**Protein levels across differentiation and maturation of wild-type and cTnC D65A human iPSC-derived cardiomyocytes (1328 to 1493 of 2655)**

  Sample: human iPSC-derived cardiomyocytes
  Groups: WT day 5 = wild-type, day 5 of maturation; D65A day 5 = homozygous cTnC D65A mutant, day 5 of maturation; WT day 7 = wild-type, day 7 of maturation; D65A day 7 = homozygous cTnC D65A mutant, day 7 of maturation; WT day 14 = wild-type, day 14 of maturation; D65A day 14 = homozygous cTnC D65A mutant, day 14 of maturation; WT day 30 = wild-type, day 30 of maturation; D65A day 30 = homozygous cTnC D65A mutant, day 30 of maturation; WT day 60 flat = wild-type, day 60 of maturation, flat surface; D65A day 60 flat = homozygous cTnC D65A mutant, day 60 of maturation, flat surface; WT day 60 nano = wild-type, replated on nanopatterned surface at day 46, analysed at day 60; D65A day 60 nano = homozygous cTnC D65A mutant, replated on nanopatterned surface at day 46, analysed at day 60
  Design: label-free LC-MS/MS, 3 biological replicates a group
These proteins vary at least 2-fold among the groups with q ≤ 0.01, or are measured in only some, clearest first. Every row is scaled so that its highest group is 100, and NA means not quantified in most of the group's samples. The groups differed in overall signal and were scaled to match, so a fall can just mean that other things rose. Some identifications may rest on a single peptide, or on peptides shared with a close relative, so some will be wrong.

gene name	description	WT day 5	D65A day 5	WT day 7	D65A day 7	WT day 14	D65A day 14	WT day 30	D65A day 30	WT day 60 flat	D65A day 60 flat	WT day 60 nano	D65A day 60 nano
LIG3	DNA ligase 3	100	99	99	83	59	48	17	20	24	19	16	13
RAB3A	Ras-related protein Rab-3A	14	NA	47	65	69	100	51	82	86	46	75	81
MTA2	Metastasis-associated protein MTA2	92	100	58	87	47	35	33	32	45	29	15	20
ARMC10	Armadillo repeat-containing protein 10	21	5	25	28	36	46	8	47	34	57	100	79
TOP1	DNA topoisomerase 1	73	56	100	55	63	57	20	27	14	41	21	16
PGRMC1	Membrane-associated progesterone receptor component 1	100	85	56	77	69	16	58	33	84	7	76	61
HMGCS1	Hydroxymethylglutaryl-CoA synthase, cytoplasmic	65	72	76	100	15	25	57	32	53	27	54	44
ERAP1	Endoplasmic reticulum aminopeptidase 1	21	15	17	27	36	41	41	54	75	100	57	74
HIPK4	Homeodomain-interacting protein kinase 4	NA	NA	6	6	19	23	100	31	76	17	68	32
PXYLP1	2-phosphoxylose phosphatase 1	8	6	32	24	6	36	34	65	8	100	58	57
SFPQ	Splicing factor, proline- and glutamine-rich	74	100	58	71	40	40	27	29	27	30	18	24
FDFT1	Squalene synthase	63	43	52	100	65	17	18	10	14	15	29	21
GATM	Glycine amidinotransferase	14	9	18	27	100	28	34	20	30	14	19	27
NIP7	60S ribosome subunit biogenesis protein NIP7 homolog	23	16	27	18	25	58	96	59	61	54	100	54
SNW1	SNW domain-containing protein 1	86	100	56	72	32	22	42	30	15	23	33	19
NFIC	Nuclear factor 1 C-type	NA	4	NA	NA	NA	NA	NA	31	NA	100	NA	29
ARHGAP42	Rho GTPase-activating protein 42	81	84	67	90	100	73	NA	56	NA	NA	45	7
POLR1D	DNA-directed RNA polymerases I and III subunit RPAC2	100	50	95	47	55	36	28	31	26	26	27	13
DOCK9	Dedicator of cytokinesis protein 9	17	35	77	86	72	36	100	41	30	15	34	17
CRPPA	2-C-methyl-D-erythritol 4-phosphate cytidylyltransferase-like protein	13	7	14	33	35	19	100	70	46	48	44	37
MLLT11	Protein AF1q	25	59	21	12	10	29	100	26	32	16	38	74
TGFB1I1	Transforming growth factor beta-1-induced transcript 1 protein	11	10	14	10	13	13	43	51	73	73	72	100
FIS1	Mitochondrial fission 1 protein	18	10	19	11	32	26	52	54	55	84	100	66
CDK11B	Cyclin-dependent kinase 11B	54	87	38	100	35	27	12	17	18	22	5	12
PIK3C2A	Phosphatidylinositol 4-phosphate 3-kinase C2 domain-containing subunit alpha	77	100	93	68	50	65	16	7	30	11	20	6
NDUFA8	NADH dehydrogenase [ubiquinone] 1 alpha subcomplex subunit 8	17	16	25	21	33	44	72	66	100	51	96	61
BLVRA	Biliverdin reductase A	40	16	24	23	36	33	69	53	96	100	88	86
ITGAV	Integrin alpha-V	21	19	28	35	58	50	59	65	67	100	85	91
ERBB4	Receptor tyrosine-protein kinase erbB-4	NA	5	NA	10	10	20	4	40	100	44	21	44
KDM1A	Lysine-specific histone demethylase	66	54	100	56	47	41	25	30	15	18	23	14
IPO11	Importin-11	100	95	84	80	56	47	35	33	28	40	22	26
TUFM	Elongation factor Tu, mitochondrial	21	40	26	29	40	47	63	46	100	36	71	59
NDUFB5	NADH dehydrogenase [ubiquinone] 1 beta subcomplex subunit 5, mitochondrial	22	22	24	18	29	37	56	43	100	44	68	55
TAF6	Transcription initiation factor TFIID subunit 6	86	100	69	82	64	42	22	15	18	20	12	44
TFDP1	Transcription factor Dp-1	45	68	61	47	23	54	100	12	6	9	5	70
ARHGEF16	Rho guanine nucleotide exchange factor 16	100	56	46	70	87	15	NA	5	NA	21	14	NA
GATD3B	Glutamine amidotransferase-like class 1 domain-containing protein 3B, mitochondrial	22	33	30	32	62	70	75	65	100	62	89	67
DDHD1	Phospholipase DDHD1	100	43	70	24	41	17	21	13	6	13	14	60
NDRG2	Protein NDRG2	16	10	32	26	31	41	100	44	64	19	43	23
NPEPL1	Probable aminopeptidase NPEPL1	8	11	22	19	40	26	100	86	28	14	29	68
DDX42	ATP-dependent RNA helicase DDX42	93	100	47	74	51	29	19	22	22	31	9	15
NUDC	Nuclear migration protein nudC	78	100	55	69	54	33	42	29	39	14	41	38
PYURF	Protein preY, mitochondrial	13	8	19	21	21	27	64	76	100	38	85	57
POP1	Ribonucleases P/MRP protein subunit POP1	100	93	91	71	97	23	43	51	37	15	24	22
NDUFS5	NADH dehydrogenase [ubiquinone] iron-sulfur protein 5	24	25	22	31	39	36	85	83	100	45	83	89
SNX19	Sorting nexin-19	10	27	57	48	54	100	49	60	24	95	97	59
MACF1	Microtubule-actin cross-linking factor 1, isoforms 1/2/3/5	25	39	30	43	47	50	100	83	96	97	84	74
SUPT5H	Transcription elongation factor SPT5	54	100	32	43	22	14	21	11	11	21	8	10
KHNYN	Protein KHNYN	20	32	31	29	68	76	31	41	21	5	100	12
EXOSC6	Exosome complex component MTR3	100	55	62	74	60	26	27	32	21	9	23	NA
NDUFV1	NADH dehydrogenase [ubiquinone] flavoprotein 1, mitochondrial	22	22	26	22	42	55	83	47	100	38	71	56
MEIS2	Homeobox protein Meis2	20	27	58	56	9	76	59	100	37	23	27	32
NOL11	Nucleolar protein 11	100	59	78	64	69	73	22	31	22	41	28	19
PLBD2	Putative phospholipase B-like 2	22	16	16	16	9	17	23	58	32	100	38	94
THEM6	Protein THEM6	13	46	20	58	81	96	63	81	92	100	76	99
UBL4A	Ubiquitin-like protein 4A	78	62	67	68	39	70	100	41	99	8	76	49
EXOSC5	Exosome complex component RRP46	100	77	92	60	48	37	10	27	13	17	23	15
CSGALNACT2	Chondroitin sulfate N-acetylgalactosaminyltransferase 2	9	8	NA	9	21	59	52	75	NA	100	27	43
MMP23B	Matrix metalloproteinase-23	NA	NA	NA	NA	NA	21	22	34	100	88	19	6
WBP11	WW domain-binding protein 11	69	100	40	65	25	18	26	16	18	8	15	7
MFN2	Mitofusin-2	13	14	20	23	39	47	74	76	94	47	100	81
RFX3	Transcription factor RFX3	51	100	39	95	27	38	23	24	22	16	NA	13
MTHFD2	Methenyltetrahydrofolate cyclohydrolase	100	70	72	95	44	31	23	13	17	34	20	60
HNRNPU	Heterogeneous nuclear ribonucleoprotein U	100	68	84	65	60	37	43	40	40	41	22	25
HSPH1	Heat shock protein 105 kDa	77	94	51	100	32	27	15	21	28	26	23	34
ZNF460	Zinc finger protein 460	100	89	100	79	96	60	18	69	16	40	17	21
PHACTR4	Phosphatase and actin regulator 4	45	100	25	42	17	12	8	18	18	6	13	8
PLRG1	Pleiotropic regulator 1	88	100	57	78	52	23	14	22	11	33	19	27
DDX5	DEAD box protein 5	86	100	64	79	45	37	30	32	35	35	29	32
MORF4L1	Mortality factor 4-like protein 1	73	66	100	41	22	19	21	31	22	16	14	16
RAI14	Ankycorbin	27	26	24	29	50	42	100	54	76	83	64	100
MRTO4	mRNA turnover protein 4 homolog	100	69	87	68	42	38	34	36	19	30	30	30
CRABP2	Cellular retinoic acid-binding protein 2	32	44	24	25	19	17	30	18	59	100	36	84
XPC	DNA repair protein complementing XP-C cells	14	100	NA	24	14	NA	NA	9	12	4	17	12
SAMM50	Sorting and assembly machinery component 50 homolog	28	32	25	32	60	96	61	73	100	82	78	78
NDUFA10	NADH dehydrogenase [ubiquinone] 1 alpha subcomplex subunit 10, mitochondrial	13	35	11	21	30	26	38	47	100	46	58	68
GOLGA1	Golgin subfamily A member 1	10	6	12	29	5	12	28	55	13	100	21	37
DDX20	Probable ATP-dependent RNA helicase DDX20	100	63	100	38	56	16	NA	15	8	6	26	15
EXOC8	Exocyst complex component 8	39	19	58	16	68	64	100	85	97	48	67	59
PPM1G	Protein phosphatase 1G	100	88	67	64	33	40	27	25	31	21	14	36
NUDT19	Acyl-coenzyme A diphosphatase NUDT19	6	6	10	14	38	46	42	39	54	41	100	55
UNC119B	Protein unc-119 homolog B	70	100	35	54	38	24	13	11	19	18	28	15
PPP3CC	Protein-serine/threonine phosphatase	8	NA	NA	23	NA	95	46	66	100	93	90	92
NUDT1	Oxidized purine nucleoside triphosphate hydrolase	100	84	97	49	45	32	25	12	NA	19	28	15
DUT	Deoxyuridine 5'-triphosphate nucleotidohydrolase	87	100	21	46	13	16	12	12	15	9	NA	22
EPS8L1	Epidermal growth factor receptor kinase substrate 8-like protein 1	22	8	40	NA	100	49	NA	NA	NA	NA	NA	NA
THUMPD3	tRNA (guanine(6)-N(2))-methyltransferase THUMP3	80	88	86	100	41	40	38	52	16	37	28	20
RPL7L1	Ribosomal protein uL30-like	79	74	100	63	54	63	29	49	19	37	35	17
RCC1	Regulator of chromosome condensation	100	92	73	96	93	49	35	33	27	41	20	21
ISOC2	Isochorismatase domain-containing protein 2	19	18	17	23	39	46	62	40	100	38	42	63
CROT	Peroxisomal carnitine O-octanoyltransferase	NA	NA	NA	11	23	39	17	57	25	100	36	53
THRAP3	Thyroid hormone receptor-associated protein 3	47	100	29	68	35	11	16	10	20	12	8	16
CACNA2D2	Voltage-dependent calcium channel subunit alpha-2/delta-2	80	98	58	53	52	67	38	48	8	46	13	100
CAVIN3	Caveolae-associated protein 3	NA	NA	NA	NA	7	20	46	13	100	42	65	59
FRG1	Protein FRG1	14	84	12	100	12	14	NA	7	NA	8	NA	NA
DSTYK	Dual serine/threonine and tyrosine protein kinase	18	12	29	NA	25	59	80	79	70	100	36	NA
KGD4	Alpha-ketoglutarate dehydrogenase component 4	6	6	7	9	14	33	39	21	100	13	42	35
FASN	Fatty acid synthase	100	70	66	92	68	36	24	28	16	30	37	36
BRD7	Bromodomain-containing protein 7	77	87	100	65	41	26	16	29	23	11	19	25
MRPL40	Large ribosomal subunit protein mL40	32	27	31	12	23	38	79	40	80	43	100	78
KIF3C	Kinesin-like protein	75	74	100	69	66	53	12	27	14	28	33	34
GFER	FAD-linked sulfhydryl oxidase ALR	8	13	15	13	54	31	35	35	100	53	61	62
NCAPD2	Condensin complex subunit 1	75	100	90	99	36	29	15	32	15	26	15	14
P3H2	Prolyl 3-hydroxylase 2	100	44	63	81	49	68	25	20	16	17	31	9
KMT2B	[Histone H3]-lysine(4) N-trimethyltransferase	74	56	100	57	51	58	12	17	48	28	13	7
CD58	Lymphocyte function-associated antigen 3	NA	14	6	12	21	33	34	29	50	36	25	100
RBMX	RNA-binding motif protein, X chromosome	75	100	68	52	37	27	45	23	32	13	33	28
KIAA0100	KIAA0100, isoform CRA_a	22	6	12	22	100	NA	NA	NA	NA	5	NA	NA
PWP1	Periodic tryptophan protein 1 homolog	100	83	74	78	48	40	35	42	22	37	27	32
STX12	Syntaxin-12	29	18	43	44	48	87	66	69	65	98	66	100
SCO1	Protein SCO1 homolog, mitochondrial	13	59	8	22	12	23	23	53	99	58	100	58
USP3	Ubiquitin carboxyl-terminal hydrolase 3	63	58	69	50	100	54	16	10	45	12	34	42
PCOLCE2	Procollagen C-endopeptidase enhancer 2	NA	NA	15	NA	90	100	20	11	71	51	17	NA
RPS8	Small ribosomal subunit protein eS8	100	88	55	56	37	23	38	21	37	22	25	30
SPEN	Msx2-interacting protein	43	100	31	41	NA	14	NA	NA	NA	10	NA	NA
CD81	Tetraspanin	37	15	24	28	52	56	93	50	71	69	66	100
SF3A2	Splicing factor 3A subunit 2	68	100	77	78	48	43	36	33	25	23	31	31
ACP6	Lysophosphatidic acid phosphatase type 6	14	11	16	9	23	49	30	44	100	61	30	88
DRAP1	Dr1-associated corepressor	79	66	100	77	64	60	82	47	10	62	24	38
USP22	Ubiquitin carboxyl-terminal hydrolase 22	100	58	57	72	29	9	36	42	36	33	28	8
COX4I1	Cytochrome c oxidase subunit 4 isoform 1, mitochondrial	18	28	16	35	34	37	59	46	100	42	60	67
GNL1	Guanine nucleotide-binding protein-like 1	80	75	100	53	52	30	35	12	38	28	24	21
CCDC124	Coiled-coil domain-containing protein 124	66	100	27	80	21	29	48	18	20	13	12	50
ADAM11	Disintegrin and metalloproteinase domain-containing protein 11	NA	NA	NA	NA	7	29	69	43	100	53	23	57
TINAGL1	Tubulointerstitial nephritis antigen-like	NA	NA	NA	NA	15	14	60	19	100	73	20	28
DHX40	Probable ATP-dependent RNA helicase DHX40	100	66	79	60	50	39	39	25	24	76	48	11
MIF4GD	MIF4G domain-containing protein	13	12	10	13	11	10	65	26	100	36	11	27
KIF15	Kinesin-like protein KIF15	100	76	77	48	8	26	NA	25	41	26	22	7
MYL1	Myosin light chain 1/3, skeletal muscle isoform	7	16	40	21	40	49	100	31	57	19	16	46
ITGB1	Integrin beta	27	28	33	38	49	54	100	68	74	78	78	71
PCK2	Phosphoenolpyruvate carboxykinase [GTP], mitochondrial	84	67	66	65	100	41	23	19	19	65	19	19
NELFA	Negative elongation factor A	100	56	97	67	33	88	31	77	46	91	87	8
CSRP2	Cysteine and glycine-rich protein 2	13	18	20	35	33	18	14	20	15	82	31	100
TUBB3	Tubulin beta-3 chain	42	43	32	43	81	68	36	38	12	31	100	82
ALDH18A1	Delta-1-pyrroline-5-carboxylate synthase	63	66	62	67	100	57	15	19	23	51	35	25
TRIOBP	TRIO and F-actin-binding protein	19	29	29	30	44	30	100	58	40	68	62	80
HNRNPC	Heterogeneous nuclear ribonucleoproteins C1/C2	91	100	88	56	56	56	41	40	33	35	22	28
RIPK2	Receptor-interacting serine/threonine-protein kinase 2	88	50	100	40	30	20	24	17	15	NA	19	18
CHD2	Chromodomain-helicase-DNA-binding protein 2	60	100	61	55	61	39	8	17	17	24	5	11
ESYT1	Extended synaptotagmin-1	52	37	84	100	71	84	28	27	24	42	66	46
PIAS4	E3 SUMO-protein ligase PIAS4	73	48	100	50	46	49	13	18	18	19	13	13
MACO1	Macoilin	7	5	40	NA	NA	21	100	NA	41	NA	68	NA
STARD7	StAR-related lipid transfer protein 7, mitochondrial	5	100	8	35	NA	8	3	14	25	4	6	5
KAT7	Histone acetyltransferase KAT7	93	100	64	45	44	40	23	31	31	25	17	20
CFAP58	Cilia- and flagella-associated protein 58	NA	NA	NA	NA	NA	8	100	13	89	21	69	12
TRUB1	Pseudouridylate synthase TRUB1	24	100	23	25	7	26	9	19	NA	12	16	55
BAZ1A	Bromodomain adjacent to zinc finger domain protein 1A	100	40	81	80	80	32	30	48	6	46	25	9
SPG7	Paraplegin	10	14	13	11	31	28	46	60	97	66	100	98
HNRNPM	Heterogeneous nuclear ribonucleoprotein M	73	100	63	59	47	45	33	29	36	27	27	23
IL18	Interleukin-18	7	NA	10	NA	60	19	11	8	36	80	100	43
PCTP	Phosphatidylcholine transfer protein	43	59	100	36	45	12	19	31	12	NA	14	9
U2AF1	Splicing factor U2AF 35 kDa subunit	96	100	77	78	71	58	43	56	43	36	39	25
CKMT1A	Creatine kinase U-type, mitochondrial	100	51	64	57	33	52	21	68	7	39	28	50
MTHFD1	C-1-tetrahydrofolate synthase, cytoplasmic	100	47	28	33	26	23	31	30	24	16	21	19
SMAD5	Mothers against decapentaplegic homolog 5	89	49	100	46	55	20	6	33	22	38	44	22
TCERG1	Transcription elongation regulator 1	24	100	27	52	29	22	16	17	14	20	9	15
DCP1B	mRNA-decapping enzyme 1B	69	94	87	37	54	100	10	13	8	17	15	6
PHPT1	14 kDa phosphohistidine phosphatase	14	54	18	19	19	17	59	46	100	33	60	58
XRCC5	X-ray repair cross-complementing protein 5	100	87	70	74	63	57	51	44	37	44	27	22
RANBP2	E3 SUMO-protein ligase RanBP2	90	100	91	83	56	51	26	42	20	37	24	20
HIP1R	Huntingtin-interacting protein 1-related protein	26	13	33	42	69	60	62	66	100	91	63	92
CORO1C	Coronin-1C	58	48	60	66	85	48	30	35	22	100	51	77
RMDN2	Regulator of microtubule dynamics protein 2	10	24	11	19	23	37	28	26	58	68	70	100
HIBADH	3-hydroxyisobutyrate dehydrogenase, mitochondrial	10	33	14	34	36	46	16	19	100	49	45	73
ASF1A	Histone chaperone ASF1A	77	100	78	58	10	22	34	48	17	32	32	41
AK3	GTP:AMP phosphotransferase AK3, mitochondrial	11	33	15	36	40	42	44	28	100	34	55	74